# Lung proteome of young and old C57BL/6J mice 21 days after intratracheal bleomycin or saline (1 to 368 of 737)

Bleomycin is an anticancer drug that damages lung epithelium when instilled into the airways, producing inflammation followed by fibrosis. It is the most widely used mouse model of idiopathic pulmonary fibrosis, a disease of older people. Because the model is usually run in young animals, mice aged 3 or 21 months received bleomycin or saline, and their lungs were perfused to remove blood and collected three weeks later.

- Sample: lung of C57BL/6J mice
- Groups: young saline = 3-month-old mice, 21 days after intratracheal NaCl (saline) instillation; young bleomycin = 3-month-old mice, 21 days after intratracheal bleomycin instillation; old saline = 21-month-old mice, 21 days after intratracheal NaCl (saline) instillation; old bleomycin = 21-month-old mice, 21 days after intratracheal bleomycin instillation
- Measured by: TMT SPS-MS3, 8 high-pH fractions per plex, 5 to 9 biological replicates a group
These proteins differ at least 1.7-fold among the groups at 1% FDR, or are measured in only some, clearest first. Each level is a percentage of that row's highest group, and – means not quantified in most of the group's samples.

gene_name	protein	young saline	young bleomycin	old saline	old bleomycin
Gpnmb	Transmembrane glycoprotein NMB	6	100	10	97
Ctsd	Cathepsin D	20	98	26	100
Arg1	Arginase-1	7	74	6	100
Spp1	secreted phosphoprotein 1	12	100	23	94
Msr1	Macrophage scavenger receptor types I and II	13	100	21	92
Cd68	CD68 antigen	16	100	29	99
Jchain	Immunoglobulin J chain	11	26	60	100
Eln	Elastin	28	100	17	93
Ccdc124	Coiled-coil domain-containing protein 124	73	21	100	25
Cbr2	Carbonyl reductase [NADPH] 2	92	21	100	24
Ctss	cathepsin S	23	96	24	100
Igkc	immunoglobulin kappa constant	15	27	56	100
Fn1	fibronectin 1	19	99	17	100
Gsta2	Glutathione S-transferase A2	88	21	100	27
Aif1	Allograft inflammatory factor 1	16	100	31	98
Inmt	Indolethylamine N-methyltransferase	84	21	100	28
Acsm1	Acyl-coenzyme A synthetase ACSM1, mitochondrial	100	26	66	24
Fcgr2b	Fc receptor, IgG, low affinity IIb	17	100	22	88
Psap	prosaposin	24	89	28	100
Lgmn	Legumain	31	100	27	93
Ighv1-42	immunoglobulin heavy variable V1-42	9	16	38	100
Ighv1-26	immunoglobulin heavy variable 1-26	12	16	40	100
Nrcam	Neuronal cell adhesion molecule	27	100	28	71
Gsta3	Glutathione S-transferase A3	86	29	100	35
Ltbp2	latent transforming growth factor beta binding protein 2	26	100	22	58
Igha	immunoglobulin heavy constant alpha	14	30	51	100
Gstm1	Glutathione S-transferase Mu 1	82	30	100	34
Tgm2	Protein-glutamine gamma-glutamyltransferase 2	73	16	100	36
Cyp4b1	Cytochrome P450 4B1	100	25	77	26
Ppic	Peptidyl-prolyl cis-trans isomerase C	34	100	30	90
Crtap	Cartilage-associated protein	25	100	25	84
Retnla	resistin like alpha	16	100	19	67
Ighm	immunoglobulin heavy constant mu	17	33	89	100
Fkbp10	Peptidyl-prolyl cis-trans isomerase FKBP10	28	100	26	84
Ighg2b	immunoglobulin heavy constant gamma 2B	14	20	57	100
Ifi204	Interferon-activable protein 204	31	100	26	92
Igkv14-111	immunoglobulin kappa variable 14-111	13	39	18	100
Tcirg1	T cell, immune regulator 1, ATPase, H+ transporting, lysosomal V0 protein A3	36	92	49	100
Dpysl5	Dihydropyrimidinase-related protein 5	86	32	100	36
Ctsz	Cathepsin Z	37	96	43	100
Fmo1	Flavin-containing monooxygenase 1	100	45	99	39
Acsf2	Medium-chain acyl-CoA ligase ACSF2, mitochondrial	78	38	100	47
Aox3	Aldehyde oxidase 3	83	32	100	38
Ca4	Carbonic anhydrase 4	100	39	96	35
Ogn	Mimecan	69	33	100	33
Itgax	Integrin alpha-X	36	100	44	90
Ikbip	Inhibitor of nuclear factor kappa-B kinase-interacting protein	48	100	25	63
Atp6v0d2	V-type proton ATPase subunit d 2	29	92	39	100
Aldh1a1	Aldehyde dehydrogenase 1A1	92	34	100	40
Sfn	14-3-3 protein sigma	29	100	39	89
Acss1	Acetyl-coenzyme A synthetase 2-like, mitochondrial	89	34	100	41
Fmo2	Dimethylaniline monooxygenase [N-oxide-forming] 2	92	36	100	43
Plxdc2	Plexin domain-containing protein 2	93	36	100	36
Dpep1	Dipeptidase 1	94	35	100	41
Cotl1	coactosin-like 1 (Dictyostelium)	36	100	56	100
Serpinh1	Serpin H1	45	100	33	61
Cyp2f2	Cytochrome P450 2F2	91	35	100	42
Mme	Neprilysin	95	32	100	40
Vtn	Vitronectin	30	92	39	100
Gnao1	Guanine nucleotide-binding protein G(o) subunit alpha	100	41	90	36
Acot1	Acyl-coenzyme A thioesterase 1	82	36	100	50
Aldh6a1	Methylmalonate-semialdehyde/malonate-semialdehyde dehydrogenase [acylating], mitochondrial	82	39	100	44
Tst	Thiosulfate sulfurtransferase	100	41	98	44
Kyat3	Kynurenine--oxoglutarate transaminase 3	83	38	100	50
Pgm5	Phosphoglucomutase-like protein 5	87	36	100	43
Fscn1	Fascin	32	100	35	97
Itga8	Integrin alpha-8	94	38	100	39
Fbln2	Fibulin-2	23	100	23	70
Slc16a11	Monocarboxylate transporter 11	100	30	94	29
Ckap4	Cytoskeleton-associated protein 4	37	100	36	87
Alox5ap	Arachidonate 5-lipoxygenase-activating protein	31	100	51	94
Clec14a	C-type lectin domain family 14 member A	100	41	83	40
Col12a1	Collagen alpha-1(XII) chain	35	100	27	56
Tppp3	Tubulin polymerization-promoting protein family member 3	100	29	83	30
Ctsh	Pro-cathepsin H	39	100	43	86
Svs2	seminal vesicle secretory protein 2	7	8	100	18
Ces1f	Carboxylesterase 1F	100	27	97	37
Sec14l4	SEC14-like protein 4	92	41	100	38
Pld4	5'-3' exonuclease PLD4	32	100	39	91
Ikbip	IKBKB interacting protein	52	100	35	78
Cnn1	Calponin-1	100	40	60	29
P3h1	prolyl 3-hydroxylase 1	31	100	30	88
Ces1	Liver carboxylesterase 1	91	30	100	43
Mmp2	72 kDa type IV collagenase	43	91	44	100
H1-1	Histone H1.1	13	100	19	61
Sgce	Epsilon-sarcoglycan	100	43	98	45
Gstm2	Glutathione S-transferase Mu 2	80	44	100	47
Nadk2	NAD kinase 2, mitochondrial	79	41	100	47
Xpnpep2	X-prolyl aminopeptidase (aminopeptidase P) 2, membrane-bound	100	43	88	43
S100a4	S100 calcium binding protein A4	31	100	43	93
Ctsb	Cathepsin B	46	98	46	100
Aldh2	aldehyde dehydrogenase 2, mitochondrial	89	43	100	44
Mpeg1	macrophage expressed gene 1	35	100	52	99
Sh3pxd2b	SH3 and PX domain-containing protein 2B	49	96	40	100
Ifit1	Antiviral innate immune response effector IFIT1	38	92	46	100
Ighg2c	immunoglobulin heavy constant gamma 2C	16	32	85	100
Hmox1	Heme oxygenase 1	38	100	39	77
Sult1d1	Sulfotransferase 1 family member D1	100	24	81	35
Amph	amphiphysin	100	31	88	41
Lgals3	lectin, galactose binding, soluble 3	44	100	48	93
Siglec1	sialic acid binding Ig-like lectin 1, sialoadhesin	34	100	38	83
Ctsa	cathepsin A	44	97	46	100
Aldh5a1	Succinate-semialdehyde dehydrogenase, mitochondrial	96	48	100	53
Plvap	plasmalemma vesicle associated protein	96	50	100	43
Col15a1	Collagen alpha-1(XV) chain	27	100	35	76
Hpgd	15-hydroxyprostaglandin dehydrogenase [NAD(+)]	90	30	100	43
Scgb1a1	Uteroglobin	92	39	100	42
Pccb	Propionyl-CoA carboxylase beta chain, mitochondrial	88	44	100	50
Mzb1	Marginal zone B- and B1-cell-specific protein	26	26	57	100
Mybphl	Myosin-binding protein H-like	100	31	61	24
Lama2	Laminin subunit alpha-2	48	100	41	82
Plp2	Proteolipid protein 2	82	41	100	46
Hexa	Beta-hexosaminidase subunit alpha	53	94	47	100
Scpep1	Retinoid-inducible serine carboxypeptidase	45	99	49	100
Igkv10-96	immunoglobulin kappa variable 10-96	19	22	44	100
Plpp3	Phospholipid phosphatase 3	92	48	100	50
Lgals3bp	Galectin-3-binding protein	40	84	54	100
Rcn3	Reticulocalbin-3	42	100	39	96
Basp1	Brain acid soluble protein 1	36	100	34	83
Dbn1	Drebrin	35	100	33	68
Ltbp4	Latent-transforming growth factor beta-binding protein 4	55	100	44	66
Gcat	2-amino-3-ketobutyrate coenzyme A ligase, mitochondrial	100	46	92	53
Gpx7	Glutathione peroxidase 7	54	100	43	89
Mrc1	Macrophage mannose receptor 1	40	100	45	89
Reck	Reversion-inducing cysteine-rich protein with Kazal motifs	100	59	91	49
Cfi	Complement factor I	35	85	45	100
Prx	periaxin	100	47	78	42
Pcca	Propionyl-CoA carboxylase alpha chain, mitochondrial	92	48	100	53
Lrg1	leucine-rich alpha-2-glycoprotein 1	33	100	46	96
Fyb1	FYN-binding protein 1	33	78	68	100
Ncf4	Neutrophil cytosol factor 4	37	82	61	100
Myl7	Myosin regulatory light chain 2, atrial isoform	100	27	74	20
Fetub	Fetuin-B	31	78	45	100
Ldhb	L-lactate dehydrogenase B chain	84	42	100	48
P4ha2	procollagen-proline, 2-oxoglutarate 4-dioxygenase (proline 4-hydroxylase), alpha II polypeptide	46	100	45	87
Tnni3	Troponin I, cardiac muscle	100	21	64	19
Hrg	histidine-rich glycoprotein	31	100	47	99
Hexb	Beta-hexosaminidase subunit beta	47	94	49	100
Cyp2b10	cytochrome P450, family 2, subfamily b, polypeptide 10	84	48	100	56
Atp2a3	Sarcoplasmic/endoplasmic reticulum calcium ATPase 3	85	43	100	54
Vav1	Proto-oncogene vav	49	81	30	100
Grn	granulin	39	100	41	97
Rpl7a	Large ribosomal subunit protein eL8	25	100	38	65
Ppp1r1b	Protein phosphatase 1 regulatory subunit 1B	100	37	84	32
Fstl1	Follistatin-related protein 1	40	100	36	80
Gstk1	Glutathione S-transferase kappa 1	95	51	100	52
Orm1	Alpha-1-acid glycoprotein 1	34	79	43	100
Slc43a3	Equilibrative nucleobase transporter 1	98	50	100	49
Abcc3	ATP-binding cassette sub-family C member 3	98	54	100	50
Cdh13	Cadherin-13	100	61	93	43
H1-5	Histone H1.5	28	100	21	61
Acot2	Acyl-coenzyme A thioesterase 2, mitochondrial	87	47	100	50
Selenbp1	Methanethiol oxidase	77	45	100	49
Mettl7a1	methyltransferase like 7A1	100	41	91	47
S100a14	Protein S100-A14	23	100	33	93
Pld3	5'-3' exonuclease PLD3	39	82	49	100
Hcls1	Hematopoietic lineage cell-specific protein	43	100	64	97
Pcp4l1	Purkinje cell protein 4-like protein 1	82	38	100	50
Rpl7	Large ribosomal subunit protein uL30	27	100	37	78
Lrpap1	Alpha-2-macroglobulin receptor-associated protein	56	100	50	96
Entpd2	Ectonucleoside triphosphate diphosphohydrolase 2	100	42	89	45
Igkv1-88	immunoglobulin kappa chain variable 1-88	22	35	48	100
Por	NADPH--cytochrome P450 reductase	97	48	100	51
Kng1	kininogen 1	32	90	45	100
Rpl36	Large ribosomal subunit protein eL36	32	100	41	75
Hdlbp	Vigilin	90	100	38	100
Cav2	Caveolin-2	66	43	100	49
Ocln	Occludin	100	40	95	41
Ctsl	Procathepsin L	55	92	45	100
Hs2st1	Heparan sulfate 2-O-sulfotransferase 1	56	100	45	87
Casp1	Caspase-1	45	77	63	100
Ces1d	Carboxylesterase 1D	87	47	100	56
Alox12	Polyunsaturated fatty acid lipoxygenase ALOX12	43	29	100	52
Npc2	NPC intracellular cholesterol transporter 2	39	100	45	100
Sorcs2	VPS10 domain-containing receptor SorCS2	48	100	49	83
Tnnt2	troponin T2, cardiac	100	24	71	24
Aldh1a7	Aldehyde dehydrogenase, cytosolic 1	100	50	98	54
Suclg2	Succinate--CoA ligase [GDP-forming] subunit beta, mitochondrial	97	56	100	60
Sparc	SPARC	51	100	43	79
Thumpd3	tRNA (guanine(6)-N(2))-methyltransferase THUMP3	94	100	30	91
Igkv5-39	immunoglobulin kappa variable 5-39	25	20	81	100
Naaa	N-acylethanolamine-hydrolyzing acid amidase	52	98	62	100
Sgcd	Delta-sarcoglycan	91	52	100	52
Cyp2d22	cytochrome P450, family 2, subfamily d, polypeptide 22	86	47	100	54
Tns2	Tensin-2	84	48	100	53
Pllp	Plasmolipin	98	51	100	40
Esam	Endothelial cell-selective adhesion molecule	95	53	100	55
Gnaq	Guanine nucleotide-binding protein G(q) subunit alpha	95	61	100	54
Lrrc1	Leucine-rich repeat-containing protein 1	90	42	100	50
Epcam	Epithelial cell adhesion molecule	100	54	97	54
Inpp5d	Phosphatidylinositol 3,4,5-trisphosphate 5-phosphatase 1	54	84	47	100
Lipa	Lysosomal acid lipase/cholesteryl ester hydrolase	51	100	58	96
Ptpn6	Tyrosine-protein phosphatase non-receptor type 6	41	94	49	100
Cd14	Monocyte differentiation antigen CD14	45	96	65	100
Amt	Aminomethyltransferase, mitochondrial	95	51	100	61
Cavin2	Caveolae-associated protein 2	100	47	97	43
Prkcb	Protein kinase C beta type	45	91	64	100
Marcksl1	MARCKS-related protein	50	100	47	94
Itih3	Inter-alpha-trypsin inhibitor heavy chain H3	33	80	52	100
Lgals1	Galectin-1	45	100	47	77
Lcp1	Plastin-2	50	91	61	100
Pir	pirin	88	49	100	54
Ece1	Endothelin-converting enzyme 1	89	58	100	54
Luzp1	Leucine zipper protein 1	60	100	41	76
Cadm1	cell adhesion molecule 1	100	61	83	51
Mmp9	Matrix metalloproteinase-9	61	28	100	43
Son	Son DNA binding protein	100	43	70	49
Aoc3	Amine oxidase [copper-containing] 3	98	44	100	42
Gp1bb	glycoprotein Ib, beta polypeptide	61	31	100	73
Afm	Afamin	33	75	54	100
Idh2	Isocitrate dehydrogenase [NADP], mitochondrial	93	52	100	58
Gsta4	Glutathione S-transferase A4	90	47	100	51
Cd5l	CD5 antigen-like	33	53	71	100
Osbpl6	oxysterol binding protein-like 6	100	46	96	50
Snx7	sorting nexin 7	50	100	53	98
Sec14l3	SEC14-like lipid binding 3	98	49	100	48
Mfap4	Microfibril-associated glycoprotein 4	100	55	93	43
Tnnc1	Troponin C, slow skeletal and cardiac muscles	100	29	79	22
Lyve1	Lymphatic vessel endothelial hyaluronic acid receptor 1	100	45	97	48
Acad10	Acyl-CoA dehydrogenase family member 10	77	45	100	53
Rpl26	Large ribosomal subunit protein uL24	49	100	36	63
Ighv9-3	immunoglobulin heavy variable V9-3	19	36	100	76
Aqp5	aquaporin 5	84	49	100	41
Rpl15	Large ribosomal subunit protein eL15	32	100	43	75
Rpl10a	ribosomal protein L10A	35	79	89	100
Akr1b8	Aldose reductase-related protein 2	46	100	59	98
Tspan7	Tetraspanin-7	97	52	100	44
Gm20547	predicted gene 20547	44	92	46	100
Scd1	Acyl-CoA desaturase 1	46	100	47	93
Ptprc	Receptor-type tyrosine-protein phosphatase C	45	83	75	100
Mgl2	macrophage galactose N-acetyl-galactosamine specific lectin 2	39	100	45	86
Ivd	Isovaleryl-CoA dehydrogenase, mitochondrial	88	52	100	52
Hsd11b1	11-beta-hydroxysteroid dehydrogenase 1	100	53	79	51
Abhd12	Lysophosphatidylserine lipase ABHD12	52	88	49	100
Rpl31	ribosomal protein L31	35	100	32	54
Sntb1	Beta-1-syntrophin	91	50	100	53
Rtn1	Reticulon-1	88	56	100	66
Rpl32	Large ribosomal subunit protein eL32	34	100	42	66
Rpl34	Large ribosomal subunit protein eL34	45	100	40	93
Itih2	Inter-alpha-trypsin inhibitor heavy chain H2	43	86	58	100
Hpx	Hemopexin	42	97	58	100
Gstz1	Maleylacetoacetate isomerase	87	52	100	62
Npl	N-acetylneuraminate lyase	39	100	52	83
Ehd1	EH domain-containing protein 1	100	47	85	50
Capg	capping protein (actin filament), gelsolin-like	50	100	59	97
Map2	Microtubule-associated protein 2	48	100	48	86
Decr1	2,4-dienoyl-CoA reductase [(3E)-enoyl-CoA-producing], mitochondrial	93	50	100	58
Macrod1	ADP-ribose glycohydrolase MACROD1	100	30	47	31
Tns1	tensin 1	97	52	100	54
Lyn	Tyrosine-protein kinase Lyn	100	62	83	55
Camp	Cathelicidin antimicrobial peptide	72	29	100	43
2200002D01Rik	RIKEN cDNA 2200002D01 gene	65	100	42	95
Akap12	A-kinase anchor protein 12	100	54	100	58
Efnb1	Ephrin-B1	100	49	95	56
Thbd	Thrombomodulin	98	48	100	54
Adh7	All-trans-retinol dehydrogenase [NAD(+)] ADH7	100	27	84	28
Rpl27a	Large ribosomal subunit protein uL15	35	100	42	68
Gnpda1	Glucosamine-6-phosphate deaminase 1	54	96	57	100
Rpl8	Large ribosomal subunit protein uL2	34	100	36	68
Rrbp1	ribosome binding protein 1	58	100	52	93
Itgb2	integrin beta 2	44	92	67	100
Ngp	Neutrophilic granule protein	56	29	100	47
Sting1	Stimulator of interferon genes protein	47	98	60	100
Rpl5	Large ribosomal subunit protein uL18	73	100	39	80
Gm20425	predicted gene 20425	39	88	58	100
Prkar2a	protein kinase, cAMP dependent regulatory, type II alpha	90	53	100	54
Parp3	Protein mono-ADP-ribosyltransferase PARP3	51	90	44	100
Dab2	disabled 2, mitogen-responsive phosphoprotein	48	100	46	78
Tppp	Tubulin polymerization-promoting protein	100	37	76	36
Thnsl2	Threonine synthase-like 2	93	55	100	60
Bphl	Serine hydrolase BPHL	99	57	100	64
Cisd1	CDGSH iron-sulfur domain-containing protein 1	92	51	100	59
Plg	Plasminogen	39	87	56	100
Gda	Guanine deaminase	43	100	62	98
Fbln5	Fibulin-5	100	98	53	57
Emp2	Epithelial membrane protein 2	100	53	90	44
Lamb3	Laminin subunit beta-3	54	100	48	83
Stxbp6	syntaxin binding protein 6 (amisyn)	98	59	100	53
Cav1	Caveolin-1	70	47	100	54
Apoa1	Apolipoprotein A-I	37	100	55	98
Lcp2	Lymphocyte cytosolic protein 2	41	91	61	100
Sftpd	Pulmonary surfactant-associated protein D	54	98	51	100
Fahd2a	Oxaloacetate tautomerase Fahd2a, mitochondrial	94	49	100	52
Ighv1-62-2	immunoglobulin heavy variable 1-62-2	21	37	50	100
Rpl18	Large ribosomal subunit protein eL18	32	100	43	88
Apoh	Beta-2-glycoprotein 1	43	81	59	100
Themis2	Protein THEMIS2	42	79	38	100
Cd47	Leukocyte surface antigen CD47	98	60	100	51
Ugt1a6	UDP-glucuronosyltransferase 1A6	100	56	96	62
Colgalt1	Procollagen galactosyltransferase 1	56	99	43	100
Rpl27	Large ribosomal subunit protein eL27	37	100	37	74
Itih1	inter-alpha trypsin inhibitor, heavy chain 1	49	93	52	100
Rpl30	Large ribosomal subunit protein eL30	53	95	47	100
Patj	InaD-like protein	90	52	100	56
Kng2	kininogen 2	39	100	52	95
Man2b1	Lysosomal alpha-mannosidase	50	100	59	95
Scrn3	Secernin-3	80	50	100	54
Rps15a	Small ribosomal subunit protein uS8	39	100	45	72
Rsph9	Radial spoke head protein 9 homolog	92	42	100	50
Rpl13	Large ribosomal subunit protein eL13	48	100	43	75
Rps13	Small ribosomal subunit protein uS15	38	100	36	68
Tubb1	Tubulin beta-1 chain	52	28	100	48
Sirt5	NAD-dependent protein deacylase sirtuin-5, mitochondrial	96	53	100	61
Mcm6	DNA replication licensing factor MCM6	50	97	50	100
Kbtbd11	Kelch repeat and BTB domain-containing protein 11	88	51	100	51
Tmem205	Transmembrane protein 205	100	55	86	56
Prdx6	peroxiredoxin 6	94	56	100	53
Arhgap25	Rho GTPase-activating protein 25	55	100	68	100
Fmo5	Flavin-containing monooxygenase 5	100	51	100	59
Cybb	NADPH oxidase 2	47	91	65	100
Reep6	Receptor expression-enhancing protein 6	100	49	99	55
Ppp1r14a	Protein phosphatase 1 regulatory subunit 14A	100	55	96	53
Ctps1	CTP synthase 1	56	100	49	100
P2rx4	purinergic receptor P2X, ligand-gated ion channel 4	55	91	66	100
Synm	Synemin	88	39	100	61
Ppig	Peptidyl-prolyl cis-trans isomerase G	43	100	54	91
Rpl6	Large ribosomal subunit protein eL6	38	100	39	69
Sash3	SAM and SH3 domain-containing protein 3	43	82	51	100
Aox1	aldehyde oxidase 1	90	52	100	53
Aldh3b1	Aldehyde dehydrogenase family 3 member B1	85	56	100	59
Calcrl	Calcitonin gene-related peptide type 1 receptor	100	57	99	58
Alcam	CD166 antigen	97	56	100	59
Mgst1	microsomal glutathione S-transferase 1	100	51	90	56
Maob	Amine oxidase [flavin-containing] B	98	56	100	61
Mlec	Malectin	57	100	59	100
Dnase2	Deoxyribonuclease-2-alpha	51	100	54	94
Cd180	CD180 antigen	49	94	55	100
Tmem119	Transmembrane protein 119	92	56	100	59
Sord	Sorbitol dehydrogenase	84	52	100	62
Cd82	CD82 antigen	82	53	100	63
Plod2	procollagen lysine, 2-oxoglutarate 5-dioxygenase 2	53	99	47	100
B4galt1	Beta-1,4-galactosyltransferase 1	50	100	68	92
Prtn3	proteinase 3	78	36	100	52
Cavin1	Caveolae-associated protein 1	100	57	95	52
Dmac2l	ATP synthase subunit s, mitochondrial	80	50	100	64
Cd177	CD177 antigen	60	37	100	53
Gc	Vitamin D-binding protein	39	89	58	100
Inf2	inverted formin, FH2 and WH2 domain containing	50	100	61	97
Carkd	carbohydrate kinase domain containing	95	57	100	60
Plin2	Perilipin-2	52	100	64	94
Ces1c	Carboxylesterase 1C	34	82	50	100
Rps3a	Small ribosomal subunit protein eS1	54	100	42	70
Tgfbr3	transforming growth factor, beta receptor III	100	51	94	51
Hyal2	Hyaluronidase-2	81	60	100	52
Ptpn7	Tyrosine-protein phosphatase non-receptor type 7	45	79	55	100
Hebp1	heme binding protein 1	48	94	66	100
Itga3	Integrin alpha-3	99	65	100	57
Angpt2	Angiopoietin-2	91	46	100	55
Hnrnpu	Heterogeneous nuclear ribonucleoprotein U	100	95	42	89
Galns	N-acetylgalactosamine-6-sulfatase	52	99	53	100
Ambp	Protein AMBP	41	84	61	100
Myo1g	Unconventional myosin-Ig	48	92	58	100
Slc39a4	solute carrier family 39 (zinc transporter), member 4	95	53	100	62
Hibch	3-hydroxyisobutyryl-CoA hydrolase, mitochondrial	92	55	100	59
Tubb3	Tubulin beta-3 chain	36	83	46	100
Gp1ba	Platelet glycoprotein Ib alpha chain	56	36	100	72
Sod3	Extracellular superoxide dismutase [Cu-Zn]	94	64	100	54
Casp3	Caspase-3	53	91	53	100
Cd48	CD48 antigen	51	95	63	100
Srl	Sarcalumenin	100	23	47	18
Rmdn2	Regulator of microtubule dynamics protein 2	100	52	100	56
Mapt	microtubule-associated protein tau	100	57	76	54
Eif5	Eukaryotic translation initiation factor 5	75	100	56	98
Pgm2l1	Glucose 1,6-bisphosphate synthase	78	48	100	59
Dmd	Dystrophin	98	51	100	56
Il1rn	Interleukin-1 receptor antagonist protein	51	100	64	89
Trim25	E3 ubiquitin/ISG15 ligase TRIM25	65	100	50	91
Rsph1	Radial spoke head 1 homolog	80	44	100	54

Proteins highest after bleomycin at both ages include macrophage and lysosomal markers (Gpnmb, Cd68, Msr1, Ctsd, Legumain, Arg1, Spp1) and extracellular matrix components (fibronectin, elastin, Ltbp2), fitting macrophage influx and matrix deposition. Detoxifying enzymes typical of normal lung, such as Inmt, Cbr2 and alpha-class glutathione S-transferases, are lower after bleomycin, while immunoglobulin chains and the J chain rise with age and are highest in old bleomycin-treated lungs. These are whole-lung measurements, so many changes reflect shifts in cell composition, not altered expression within cells.